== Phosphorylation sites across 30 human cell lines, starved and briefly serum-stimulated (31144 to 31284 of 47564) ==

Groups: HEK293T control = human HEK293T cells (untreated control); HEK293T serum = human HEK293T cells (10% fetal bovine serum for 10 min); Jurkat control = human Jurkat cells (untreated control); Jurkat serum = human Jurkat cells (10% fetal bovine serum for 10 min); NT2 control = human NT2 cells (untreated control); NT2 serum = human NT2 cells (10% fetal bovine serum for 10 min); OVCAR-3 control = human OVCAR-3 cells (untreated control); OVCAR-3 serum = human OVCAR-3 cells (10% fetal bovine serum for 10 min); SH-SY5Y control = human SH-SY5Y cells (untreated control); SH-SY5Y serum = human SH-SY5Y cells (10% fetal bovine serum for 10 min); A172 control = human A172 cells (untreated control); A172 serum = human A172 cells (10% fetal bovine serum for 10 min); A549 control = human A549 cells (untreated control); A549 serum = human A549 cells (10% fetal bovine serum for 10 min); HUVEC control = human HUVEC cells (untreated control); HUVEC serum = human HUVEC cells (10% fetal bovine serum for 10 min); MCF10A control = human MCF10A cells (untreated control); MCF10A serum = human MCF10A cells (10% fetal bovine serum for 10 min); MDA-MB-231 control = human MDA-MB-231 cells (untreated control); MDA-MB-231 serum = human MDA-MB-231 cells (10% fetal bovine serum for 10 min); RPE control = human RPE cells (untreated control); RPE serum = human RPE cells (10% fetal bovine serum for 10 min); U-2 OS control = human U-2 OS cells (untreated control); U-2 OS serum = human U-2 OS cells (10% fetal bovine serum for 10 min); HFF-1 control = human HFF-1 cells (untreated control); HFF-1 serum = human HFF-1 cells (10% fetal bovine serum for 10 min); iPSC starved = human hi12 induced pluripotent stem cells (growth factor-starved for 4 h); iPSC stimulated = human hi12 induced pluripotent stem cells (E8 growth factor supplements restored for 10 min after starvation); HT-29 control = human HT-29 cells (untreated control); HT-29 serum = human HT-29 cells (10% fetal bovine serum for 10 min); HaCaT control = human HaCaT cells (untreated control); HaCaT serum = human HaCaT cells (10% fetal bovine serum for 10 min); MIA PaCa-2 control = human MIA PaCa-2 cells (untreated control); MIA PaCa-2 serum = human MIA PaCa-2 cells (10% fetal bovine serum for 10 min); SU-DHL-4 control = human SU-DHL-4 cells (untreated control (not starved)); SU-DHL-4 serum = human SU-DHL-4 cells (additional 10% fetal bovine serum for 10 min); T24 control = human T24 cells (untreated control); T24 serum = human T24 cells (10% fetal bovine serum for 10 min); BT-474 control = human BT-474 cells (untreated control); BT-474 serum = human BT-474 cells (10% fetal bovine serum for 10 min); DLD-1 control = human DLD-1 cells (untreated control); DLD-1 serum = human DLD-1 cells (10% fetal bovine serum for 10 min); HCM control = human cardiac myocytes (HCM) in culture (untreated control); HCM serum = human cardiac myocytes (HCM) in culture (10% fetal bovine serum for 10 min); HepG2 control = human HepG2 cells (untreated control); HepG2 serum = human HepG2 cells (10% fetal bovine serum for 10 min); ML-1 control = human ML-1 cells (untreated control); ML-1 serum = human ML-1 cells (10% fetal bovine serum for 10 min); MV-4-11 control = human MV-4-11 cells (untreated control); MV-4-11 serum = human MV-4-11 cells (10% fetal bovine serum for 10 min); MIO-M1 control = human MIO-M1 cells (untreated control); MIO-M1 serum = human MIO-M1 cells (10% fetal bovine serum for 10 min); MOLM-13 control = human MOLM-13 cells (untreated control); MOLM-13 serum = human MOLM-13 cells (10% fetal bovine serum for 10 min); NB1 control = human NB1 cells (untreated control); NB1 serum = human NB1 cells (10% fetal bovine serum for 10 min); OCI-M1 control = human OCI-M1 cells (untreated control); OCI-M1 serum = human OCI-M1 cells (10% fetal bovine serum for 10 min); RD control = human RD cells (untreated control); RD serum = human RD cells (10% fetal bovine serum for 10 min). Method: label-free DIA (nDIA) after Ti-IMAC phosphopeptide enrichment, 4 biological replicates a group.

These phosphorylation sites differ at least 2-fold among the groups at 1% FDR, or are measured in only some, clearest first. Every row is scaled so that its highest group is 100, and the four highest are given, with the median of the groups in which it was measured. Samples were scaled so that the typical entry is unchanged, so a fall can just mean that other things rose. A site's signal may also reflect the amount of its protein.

SAP domain-containing ribonucleoprotein (SARNP S118) [P82979]: T24 control (100), MIA PaCa-2 serum (88), iPSC starved (81), MIA PaCa-2 control (80), median of 18 (37); Sex comb on midleg-like protein 2 (SCML2 S583) [Q9UQR0]: Jurkat control (100), Jurkat serum (88), HEK293T control (35), HEK293T serum (30), median of 12 (8); Nuclear pore complex protein Nup153 (NUP153 S203) [P49790]: MCF10A control (100), MCF10A serum (83), RD serum (82), RD control (79), median of 60 (45); Phosphatidylinositol 4-phosphate 3-kinase C2 domain-containing subunit alpha (PIK3C2A S619) [O00443]: HUVEC control (100), OVCAR-3 control (83), HUVEC serum (83), NT2 serum (69), median of 22 (14); Cyclin-L1 (CCNL1 S352) [Q9UK58]: NT2 control (100), SU-DHL-4 control (100), SU-DHL-4 serum (86), SH-SY5Y control (81), median of 60 (56); Galectin-9 (LGALS9 S293) [O00182]: OCI-M1 serum (100), OCI-M1 control (91), MOLM-13 serum (81), MOLM-13 control (61), median of 6 (61); Protein WWC3 (WWC3 S509) [Q9ULE0]: MIO-M1 serum (100), BT-474 serum (95), BT-474 control (76), MCF10A serum (57), median of 6 (57); LIM domain-containing protein 1 (LIMD1 S667) [Q9UGP4]: MDA-MB-231 serum (100), MIO-M1 serum (99), iPSC stimulated (99), iPSC starved (85), median of 28 (47); Transcription factor E2F3 (E2F3 T152) [O00716]: DLD-1 serum (100), DLD-1 control (96), SH-SY5Y control (34), SH-SY5Y serum (25), median of 14 (9); Phospholipid phosphatase-related protein type 4 (PLPPR4 S461) [Q7Z2D5]: HFF-1 control (100), HFF-1 serum (52), SH-SY5Y control (24), HCM control (18), median of 8 (6); Zinc finger and BTB domain-containing protein 37 (ZBTB37 S195) [Q5TC79]: MV-4-11 control (100), MOLM-13 serum (60), MV-4-11 serum (54), MOLM-13 control (52), median of 18 (17); Serine/threonine-protein kinase tousled-like 1 (TLK1 S159) [Q9UKI8]: DLD-1 serum (100), U-2 OS serum (98), A549 control (98), iPSC stimulated (95), median of 60 (41); Heterogeneous nuclear ribonucleoprotein Q (SYNCRIP T139) [O60506]: MOLM-13 serum (100), MOLM-13 control (81), ML-1 control (24), SU-DHL-4 control (23), median of 22 (11); Phosphorylase b kinase regulatory subunit alpha, skeletal muscle isoform (PHKA1 S729) [P46020]: MDA-MB-231 serum (100), MIO-M1 serum (93), HaCaT serum (54), HEK293T control (49), median of 18 (17); G patch domain-containing protein 8 (GPATCH8 S740) [Q9UKJ3]: HepG2 control (100), HepG2 serum (92), HT-29 control (72), HT-29 serum (70), median of 60 (45).
Ankyrin repeat and IBR domain-containing protein 1 (ANKIB1 S294) [Q9P2G1]: HCM control (100), HCM serum (60), ML-1 control (29), U-2 OS control (25), median of 14 (8); Forkhead box protein M1 (FOXM1 S191) [Q08050]: SU-DHL-4 serum (100), SU-DHL-4 control (49), HaCaT serum (18), MIO-M1 serum (14), median of 16 (6); Adenylate cyclase type 9 (ADCY9 S706) [O60503]: HFF-1 serum (100), MV-4-11 control (85), MV-4-11 serum (78), HCM serum (74), median of 24 (19); Cyclic AMP-dependent transcription factor ATF-4 (ATF4 S59) [P18848]: HEK293T control (100), HEK293T serum (54), DLD-1 control (27), MDA-MB-231 control (17), median of 16 (6); Putative gamma-taxilin 2 (TXLNGY S58) [Q9BZA5]: Jurkat control (100), Jurkat serum (98), MOLM-13 control (8), DLD-1 serum (6), median of 8 (5); Zinc finger protein 496 (ZNF496 S218) [Q96IT1]: BT-474 control (100), BT-474 serum (88), HEK293T control (62), HEK293T serum (57), median of 28 (17); Origin recognition complex subunit 1 (ORC1 T203) [Q13415]: OCI-M1 control (100), OCI-M1 serum (89), MOLM-13 serum (83), NT2 serum (74), median of 28 (22); Proto-oncogene tyrosine-protein kinase Src (SRC T74) [P12931]: RD serum (100), RD control (<1); SH3 domain-binding protein 4 (SH3BP4 T22) [Q9P0V3]: NB1 control (100), NB1 serum (56), A172 control (56), U-2 OS serum (26), median of 12 (13); Monocarboxylate transporter 1 (SLC16A1 T231) [P53985]: OVCAR-3 serum (100), OVCAR-3 control (63), ML-1 control (54), iPSC starved (52), median of 10 (39); TATA element modulatory factor (TMF1 S925) [P82094]: HUVEC control (100), RPE control (93), A172 control (76), A172 serum (58), median of 18 (27); Ubiquitin recognition factor in ER-associated degradation protein 1 (UFD1 S129) [Q92890]: NB1 control (100), NB1 serum (94), HepG2 serum (88), HepG2 control (85), median of 38 (16); Hepatoma-derived growth factor (HDGF S107) [P51858]: T24 serum (100), OVCAR-3 serum (55), MIA PaCa-2 serum (40), HaCaT serum (25), median of 10 (11); 2-(3-amino-3-carboxypropyl)histidine synthase subunit 2 (DPH2 T435) [Q9BQC3]: MCF10A serum (100), DLD-1 serum (92), SH-SY5Y serum (74), ML-1 serum (70), median of 26 (18); Guanine nucleotide exchange protein SMCR8 (SMCR8 S691) [Q8TEV9]: MDA-MB-231 serum (100), A172 serum (50), MDA-MB-231 control (7), A172 control (<1).
Protein LSM14 homolog A (LSM14A S192) [Q8ND56]: SU-DHL-4 control (100), A549 control (99), A549 serum (96), HT-29 control (94), median of 60 (51); Y-box-binding protein 1 (YBX1 S136) [P67809]: Jurkat control (100), Jurkat serum (80), OVCAR-3 serum (65), SU-DHL-4 control (32), median of 18 (11); LIM domain-containing protein ajuba (AJUBA S166) [Q96IF1]: ML-1 serum (100), MDA-MB-231 serum (93), MDA-MB-231 control (81), ML-1 control (76), median of 20 (25); Homeobox and leucine zipper protein Homez (HOMEZ S317) [Q8IX15]: ML-1 control (100), ML-1 serum (<1); Pancreas/duodenum homeobox protein 1 (PDX1 S266) [P52945]: DLD-1 serum (100), DLD-1 control (96), BT-474 control (30), BT-474 serum (30), median of 8 (24); E3 ubiquitin-protein ligase RNF13 (RNF13 T380) [O43567]: MIA PaCa-2 serum (100), MIA PaCa-2 control (66), T24 serum (18), OVCAR-3 serum (17), median of 8 (8); Polymerase delta-interacting protein 3 (POLDIP3 S385) [Q9BY77]: Jurkat control (100), OCI-M1 control (60), SU-DHL-4 control (54), Jurkat serum (52), median of 6 (52); Splicing factor, proline- and glutamine-rich (SFPQ T368) [P23246]: OCI-M1 serum (100), OCI-M1 control (83), iPSC stimulated (64), iPSC starved (43), median of 6 (43); Protein transport protein Sec16A (SEC16A S720) [O15027]: HepG2 control (100), RPE control (91), NB1 control (78), HepG2 serum (68), median of 16 (41); Retrotransposon Gag-like protein 5 (RTL5 S528) [Q5HYW3]: HCM control (100), SH-SY5Y control (70), SH-SY5Y serum (63), NB1 control (23), median of 6 (23); POU domain, class 2, transcription factor 3 (POU2F3 S287) [Q9UKI9]: T24 serum (100), OCI-M1 serum (72), SU-DHL-4 control (72), OCI-M1 control (70), median of 34 (30); Protein ERGIC-53 (LMAN1 S325) [P49257]: BT-474 control (100), BT-474 serum (99), MOLM-13 control (8), MOLM-13 serum (1); Protein SON (SON S1697) [P18583]: MIA PaCa-2 serum (100), MIA PaCa-2 control (81), A549 control (75), HUVEC control (68), median of 60 (49); Centromere protein Q (CENPQ S249) [Q7L2Z9]: BT-474 control (100), BT-474 serum (93), NT2 serum (76), NT2 control (74), median of 26 (29); Structure-specific endonuclease subunit SLX4 (SLX4 S1355) [Q8IY92]: T24 control (100), A172 serum (58), HEK293T control (49), T24 serum (43), median of 20 (21).
Nonsense-mediated mRNA decay factor SMG5 (SMG5 S536) [Q9UPR3]: SH-SY5Y control (100), HT-29 control (91), HT-29 serum (83), OVCAR-3 control (75), median of 24 (34); Pleckstrin homology domain-containing family A member 3 (PLEKHA3 S201) [Q9HB20]: HCM control (100), HCM serum (<1); SH3 domain-containing kinase-binding protein 1 (SH3KBP1 T88) [Q96B97]: MIO-M1 control (100), MIO-M1 serum (99), SU-DHL-4 control (38), MV-4-11 control (32), median of 14 (12); Zinc finger protein 629 (ZNF629 T561) [Q9UEG4]: ML-1 serum (100), MV-4-11 control (39), SH-SY5Y control (37), HFF-1 serum (32), median of 38 (13); DNA damage-inducible transcript 4 protein (DDIT4 S19) [Q9NX09]: HUVEC control (100), HUVEC serum (64), ML-1 control (46), A549 control (45), median of 14 (18); NHS-like protein 1 (NHSL1 T1527) [Q5SYE7]: HaCaT serum (100), HaCaT control (83), HUVEC serum (78), A549 serum (38), median of 6 (38); Caspase recruitment domain-containing protein 11 (CARD11 S893) [Q9BXL7]: SU-DHL-4 control (100), SU-DHL-4 serum (90), HUVEC control (53), HUVEC serum (51), median of 16 (17); Probable E3 ubiquitin-protein ligase HECTD2 (HECTD2 S67) [Q5U5R9]: RD control (100), RD serum (83), NB1 control (61), NB1 serum (33), median of 22 (10); Protein Red (IK T42) [Q13123]: ML-1 serum (100), ML-1 control (92), HepG2 control (43), HepG2 serum (42), median of 8 (42); Nuclear envelope pore membrane protein POM 121C (POM121C T180) [A8CG34]: OVCAR-3 serum (100), MIO-M1 serum (98), T24 serum (85), ML-1 serum (76), median of 30 (22); Vasorin (VASN S647) [Q6EMK4]: ML-1 control (100), ML-1 serum (69), BT-474 control (14), DLD-1 serum (5), median of 6 (5); RAS guanyl-releasing protein 1 (RASGRP1 S711) [O95267]: Jurkat control (100), Jurkat serum (93), SU-DHL-4 serum (81), HCM control (21), median of 6 (21); Formin-2 (FMN2 S511) [Q9NZ56]: HFF-1 control (100), HFF-1 serum (73), NB1 serum (10), NB1 control (7), median of 6 (7); Homeobox protein Hox-C10 (HOXC10 S210) [Q9NYD6]: HaCaT serum (100), HaCaT control (100), Jurkat control (34), HEK293T control (30), median of 10 (12); SLIT-ROBO Rho GTPase-activating protein 3 (SRGAP3 S759) [O43295]: MCF10A control (100), OVCAR-3 control (98), OVCAR-3 serum (98), MCF10A serum (85), median of 8 (15).
Transcription factor HIVEP2 (HIVEP2 S873) [P31629]: HCM control (100), HT-29 control (29), HT-29 serum (22), HCM serum (21), median of 12 (12); DNA-dependent protein kinase catalytic subunit (PRKDC T3198) [P78527]: MOLM-13 serum (100), OCI-M1 serum (83), OCI-M1 control (66), HaCaT control (61), median of 16 (27); Espin (ESPN S515) [B1AK53]: HaCaT serum (100), HepG2 serum (44), HepG2 control (39), BT-474 control (33), median of 8 (21); NK-tumor recognition protein (NKTR T1155) [P30414]: SU-DHL-4 control (100), HepG2 control (93), SH-SY5Y serum (91), SH-SY5Y control (89), median of 60 (52); CASP8-associated protein 2 (CASP8AP2 S1327) [Q9UKL3]: Jurkat control (100), Jurkat serum (100), MV-4-11 control (90), MV-4-11 serum (85), median of 28 (19); Ras GTPase-activating-like protein IQGAP3 (IQGAP3 S864) [Q86VI3]: A172 serum (100), A172 control (61), NB1 control (51), NB1 serum (42), median of 18 (15); Protein prune homolog 2 (PRUNE2 S1440) [Q8WUY3]: HCM serum (100), MIO-M1 serum (59), HCM control (50), NB1 serum (48), median of 10 (40); G patch domain-containing protein 8 (GPATCH8 S1033) [Q9UKJ3]: HepG2 serum (100), HepG2 control (96), HEK293T control (91), HEK293T serum (91), median of 60 (54); Tau-tubulin kinase 2 (TTBK2 S706) [Q6IQ55]: NB1 control (100), NB1 serum (86), RD serum (19), MIO-M1 serum (15), median of 20 (7); Protein ELYS (AHCTF1 S1052) [Q8WYP5]: HepG2 serum (100), HepG2 control (79), NT2 control (75), HEK293T serum (66), median of 40 (15); Extended synaptotagmin-1 (ESYT1 S172) [Q9BSJ8]: Jurkat serum (100), Jurkat control (93), MOLM-13 serum (52), MOLM-13 control (39), median of 12 (24); Serine/threonine-protein kinase PAK 5 (PAK5 S288) [Q9P286]: SH-SY5Y serum (100), SH-SY5Y control (65), NT2 serum (4), NT2 control (1); Ankyrin repeat domain-containing protein 26 (ANKRD26 S1507) [Q9UPS8]: A172 control (100), NT2 serum (45), A172 serum (43), NT2 control (32), median of 10 (19); RNA exonuclease 1 homolog (REXO1 S913) [Q8N1G1]: NT2 control (100), HEK293T control (65), HEK293T serum (62), RD control (54), median of 18 (30); ALK tyrosine kinase receptor (ALK S1481) [Q9UM73]: NB1 control (100), NB1 serum (<1).
Guanine nucleotide-binding protein G(I)/G(S)/G(T) subunit beta-2 (GNB2 T29) [P62879]: HCM control (100), ML-1 control (64), SH-SY5Y control (58), MIO-M1 control (55), median of 10 (45); tRNA-splicing endonuclease subunit Sen2 (TSEN2 S240) [Q8NCE0]: A549 serum (100), U-2 OS serum (64), A549 control (54), A172 serum (44), median of 22 (13); Unconventional myosin-XVIIIb (MYO18B S62) [Q8IUG5]: U-2 OS control (100), U-2 OS serum (92), OCI-M1 control (14), OCI-M1 serum (12), median of 6 (12); Large ribosomal subunit protein uL15 (RPL27A S83) [P46776]: DLD-1 serum (100), DLD-1 control (84), HepG2 control (65), MOLM-13 control (62), median of 24 (35); Phosphatidylinositol N-acetylglucosaminyltransferase subunit A (PIGA S21) [P37287]: SH-SY5Y control (100), HEK293T serum (94), OVCAR-3 control (72), HEK293T control (67), median of 34 (32); Cell division cycle protein 23 homolog (CDC23 T562) [Q9UJX2]: MCF10A serum (100), HUVEC serum (83), Jurkat control (68), A172 serum (65), median of 60 (31); Sodium/hydrogen exchanger 1 (SLC9A1 T603) [P19634]: HUVEC control (100), HFF-1 control (68), HUVEC serum (38), RD serum (20), median of 24 (6); SIK1B S626 [A0A0B4J2F2]: A549 serum (100), RPE control (72), A549 control (59), RPE serum (16), median of 8 (6); CTD small phosphatase-like protein 2 (CTDSPL2 S12) [Q05D32]: T24 control (100), NT2 control (80), HepG2 control (77), iPSC starved (72), median of 18 (35); ATPase family gene 2 protein homolog A (AFG2A S210) [Q8NB90]: Jurkat serum (100), Jurkat control (97), OCI-M1 control (60), OCI-M1 serum (55), median of 18 (19); Zinc finger CCCH domain-containing protein 18 (ZC3H18 S578) [Q86VM9]: SU-DHL-4 control (100), SU-DHL-4 serum (71), MOLM-13 serum (64), MOLM-13 control (64), median of 6 (64); SAP domain-containing ribonucleoprotein (SARNP S162) [P82979]: OCI-M1 control (100), HaCaT serum (99), NT2 control (70), OCI-M1 serum (65), median of 24 (40); RNA-binding protein FUS (FUS S340) [P35637]: RD control (100), HEK293T control (58), HT-29 serum (58), HT-29 control (54), median of 26 (23); Tyrosine-protein kinase BAZ1B (BAZ1B S158) [Q9UIG0]: Jurkat control (100), Jurkat serum (90), SU-DHL-4 control (44), SU-DHL-4 serum (38), median of 14 (16); Protein TANC1 (TANC1 S1678) [Q9C0D5]: HUVEC control (100), SH-SY5Y control (61), RPE control (35), RPE serum (17), median of 6 (17).
Uncharacterized protein C16orf86 (C16orf86 S161) [Q6ZW13]: HFF-1 serum (100), SU-DHL-4 control (20), HFF-1 control (15), MV-4-11 control (12), median of 18 (7); Pleiotropic regulator 1 (PLRG1 S391) [O43660]: OCI-M1 serum (100), Jurkat control (92), OCI-M1 control (81), DLD-1 serum (70), median of 30 (32); Filamin-C (FLNC T2025) [Q14315]: MIO-M1 control (100), MIO-M1 serum (97), HCM control (21), HCM serum (20), median of 8 (18); Serine/threonine/tyrosine-interacting protein (STYX S193) [Q8WUJ0]: HCM serum (100), RD control (82), RD serum (63), HCM control (60), median of 14 (35); Membrane-associated tyrosine- and threonine-specific cdc2-inhibitory kinase (PKMYT1 S469) [Q99640]: HaCaT control (100), Jurkat serum (70), OCI-M1 control (43), HaCaT serum (43), median of 34 (15); Eukaryotic translation initiation factor 4B (EIF4B S459) [P23588]: HaCaT control (100), HaCaT serum (97), Jurkat serum (85), Jurkat control (84), median of 60 (59); A-kinase anchor protein 12 (AKAP12 T793) [Q02952]: OVCAR-3 serum (100), iPSC stimulated (58), OVCAR-3 control (49), iPSC starved (1); FMR1-interacting protein NUFIP1 (NUFIP1 S403) [Q9UHK0]: Jurkat serum (100), Jurkat control (95), iPSC stimulated (70), iPSC starved (69), median of 60 (25); Centrosomal protein of 89 kDa (CEP89 T739) [Q96ST8]: MIO-M1 control (100), A172 control (48), MIO-M1 serum (40), A172 serum (34), median of 12 (17); Pre-mRNA-splicing factor ATP-dependent RNA helicase PRP16 (DHX38 T1217) [Q92620]: Jurkat control (100), SU-DHL-4 control (90), SU-DHL-4 serum (70), HaCaT serum (56), median of 20 (21); E3 SUMO-protein ligase RanBP2 (RANBP2 S1118) [P49792]: T24 control (100), iPSC starved (92), iPSC stimulated (87), NT2 serum (31), median of 20 (19); Serine/arginine-rich splicing factor 2 (SRSF2 S26) [Q01130]: Jurkat serum (100), Jurkat control (97), SH-SY5Y control (93), SU-DHL-4 control (86), median of 60 (42); Mediator of RNA polymerase II transcription subunit 19 (MED19 S226) [A0JLT2]: HaCaT control (100), HT-29 control (96), A549 control (95), HaCaT serum (95), median of 60 (63); Heterogeneous nuclear ribonucleoprotein M (HNRNPM S432) [P52272]: SU-DHL-4 control (100), SU-DHL-4 serum (98), Jurkat control (47), Jurkat serum (3), median of 6 (3); Pyrin (MEFV S187) [O15553]: MV-4-11 serum (100), MV-4-11 control (89), MOLM-13 control (5), MOLM-13 serum (4).
Histone-lysine N-methyltransferase NSD3 (NSD3 S560) [Q9BZ95]: A172 control (100), A172 serum (72), A549 control (63), MOLM-13 control (55), median of 18 (35); WAS/WASL-interacting protein family member 3 (WIPF3 T208) [A6NGB9]: MIA PaCa-2 control (100), NT2 control (84), MIA PaCa-2 serum (83), SH-SY5Y control (56), median of 8 (53); Vesicle-associated membrane protein-associated protein B/C (VAPB S9) [O95292]: BT-474 serum (100), BT-474 control (88), T24 serum (22), T24 control (15), median of 6 (15); Neuroblast differentiation-associated protein AHNAK (AHNAK S2275) [Q09666]: HaCaT control (100), HaCaT serum (61), HepG2 serum (32), MIO-M1 serum (24), median of 16 (12); Zinc finger and SCAN domain-containing protein 18 (ZSCAN18 S14) [Q8TBC5]: ML-1 control (100), MDA-MB-231 control (87), SH-SY5Y serum (83), BT-474 serum (73), median of 20 (25); Bis(5'-adenosyl)-triphosphatase ENPP4 (ENPP4 S439) [Q9Y6X5]: ML-1 serum (100), ML-1 control (63), SU-DHL-4 serum (47), SU-DHL-4 control (36), median of 14 (7); Zinc finger protein 185 (ZNF185 S268) [O15231]: MDA-MB-231 control (100), MDA-MB-231 serum (78), U-2 OS control (42), MV-4-11 control (38), median of 16 (12); Pre-mRNA-processing-splicing factor 8 (PRPF8 S2037) [Q6P2Q9]: HepG2 serum (100), SH-SY5Y control (66), T24 control (62), RD serum (52), median of 30 (21); Rho GTPase-activating protein 5 (ARHGAP5 S1173) [Q13017]: MIA PaCa-2 serum (100), MIA PaCa-2 control (56), T24 control (50), HaCaT serum (36), median of 16 (11); DNA-binding protein SATB1 (SATB1 S313) [Q01826]: MOLM-13 control (100), MOLM-13 serum (98), MV-4-11 serum (83), MV-4-11 control (71), median of 8 (33); Thymosin beta-4 (TMSB4X S31) [P62328]: MCF10A control (100), Jurkat serum (94), Jurkat control (78), MV-4-11 control (34), median of 10 (10); Protein FAM53C (FAM53C S114) [Q9NYF3]: MV-4-11 serum (100), HCM control (93), ML-1 control (89), A172 serum (89), median of 46 (45); Regulating synaptic membrane exocytosis protein 2 (RIMS2 S1072) [Q9UQ26]: BT-474 control (100), BT-474 serum (99), SH-SY5Y serum (48), NB1 serum (40), median of 8 (32); Protein phosphatase 1 regulatory subunit 12B (PPP1R12B S420) [O60237]: ML-1 serum (100), MCF10A control (99), MCF10A serum (90), ML-1 control (47), median of 12 (16); Ubiquitin carboxyl-terminal hydrolase 10 (USP10 S576) [Q14694]: U-2 OS serum (100), OVCAR-3 serum (89), Jurkat serum (87), U-2 OS control (33), median of 12 (15).
Serine-rich coiled-coil domain-containing protein 2 (CCSER2 S206) [Q9H7U1]: T24 control (100), T24 serum (95), OVCAR-3 control (94), MIA PaCa-2 control (75), median of 16 (19); Nuclear receptor coactivator 6 (NCOA6 S884) [Q14686]: MCF10A serum (100), BT-474 serum (66), BT-474 control (59), MIA PaCa-2 serum (49), median of 18 (27); Heterogeneous nuclear ribonucleoprotein A1-like 2 (HNRNPA1L2 S4) [Q32P51]: SU-DHL-4 control (100), SU-DHL-4 serum (99), HT-29 serum (41), HT-29 control (35), median of 14 (24); Protein PIMREG (PIMREG S91) [Q9BSJ6]: MIA PaCa-2 serum (100), RD serum (87), MIA PaCa-2 control (84), RD control (63), median of 32 (24); SWI/SNF-related matrix-associated actin-dependent regulator of chromatin subfamily E member 1 (SMARCE1 T12) [Q969G3]: MIO-M1 serum (100), HCM serum (81), RPE serum (38), MIO-M1 control (33), median of 6 (33); Zinc finger CCCH domain-containing protein 18 (ZC3H18 S6) [Q86VM9]: MIA PaCa-2 control (100), SU-DHL-4 serum (93), HaCaT control (63), SU-DHL-4 control (59), median of 10 (45); Fanconi anemia group J protein (BRIP1 S206) [Q9BX63]: MOLM-13 control (100), SH-SY5Y serum (94), MV-4-11 control (94), DLD-1 control (85), median of 40 (30); Genetic suppressor element 1 (GSE1 S95) [Q14687]: iPSC stimulated (100), SU-DHL-4 control (77), A549 control (43), A549 serum (2), median of 6 (2); Phosphatidate phosphatase LPIN2 (LPIN2 Y102) [Q92539]: MCF10A serum (100), MCF10A control (79), NT2 control (57), SU-DHL-4 serum (39), median of 6 (39); Serine/threonine-protein kinase N1 (PKN1 S205) [Q16512]: HUVEC serum (100), OCI-M1 serum (68), OCI-M1 control (67), HUVEC control (63), median of 12 (33); BCL11 transcription factor A (BCL11A S540) [Q9H165]: SH-SY5Y serum (100), SH-SY5Y control (47), HaCaT serum (31), SU-DHL-4 control (16), median of 8 (5); Ankyrin-3 (ANK3 T4258) [Q12955]: BT-474 serum (100), HCM serum (76), BT-474 control (69), iPSC stimulated (53), median of 14 (20); Sorting nexin-17 (SNX17 S336) [Q15036]: A172 control (100), A172 serum (97), HCM control (97), NB1 serum (96), median of 60 (36); Small ribosomal subunit protein uS10 (RPS20 S93) [P60866]: MOLM-13 serum (100), MOLM-13 control (78), ML-1 serum (19), ML-1 control (16), median of 8 (11); Glycogen debranching enzyme (AGL Y584) [P35573]: SU-DHL-4 control (100), SU-DHL-4 serum (90), Jurkat control (46), Jurkat serum (1).
Ran-binding protein 3 (RANBP3 T256) [Q9H6Z4]: RD serum (100), RD control (99), MIA PaCa-2 serum (68), HEK293T serum (65), median of 16 (44); DNA excision repair protein ERCC-6-like (ERCC6L S1069) [Q2NKX8]: HEK293T control (100), MIA PaCa-2 control (90), NT2 control (84), HaCaT control (79), median of 32 (35); Cell cycle and apoptosis regulator protein 2 (CCAR2 S814) [Q8N163]: SU-DHL-4 control (100), SU-DHL-4 serum (84), MOLM-13 serum (40), RD control (38), median of 14 (12); S-geranylgeranyl-glutathione receptor P2RY8 (P2RY8 S332) [Q86VZ1]: MOLM-13 control (100), MOLM-13 serum (76), SU-DHL-4 serum (72), SU-DHL-4 control (66), median of 8 (38); Lipoma-preferred partner (LPP S313) [Q93052]: HCM serum (100), HFF-1 serum (75), T24 serum (69), OVCAR-3 serum (54), median of 28 (20); YTH domain-containing family protein 1 (YTHDF1 T273) [Q9BYJ9]: RD serum (100), iPSC starved (97), iPSC stimulated (63), RD control (57), median of 22 (29).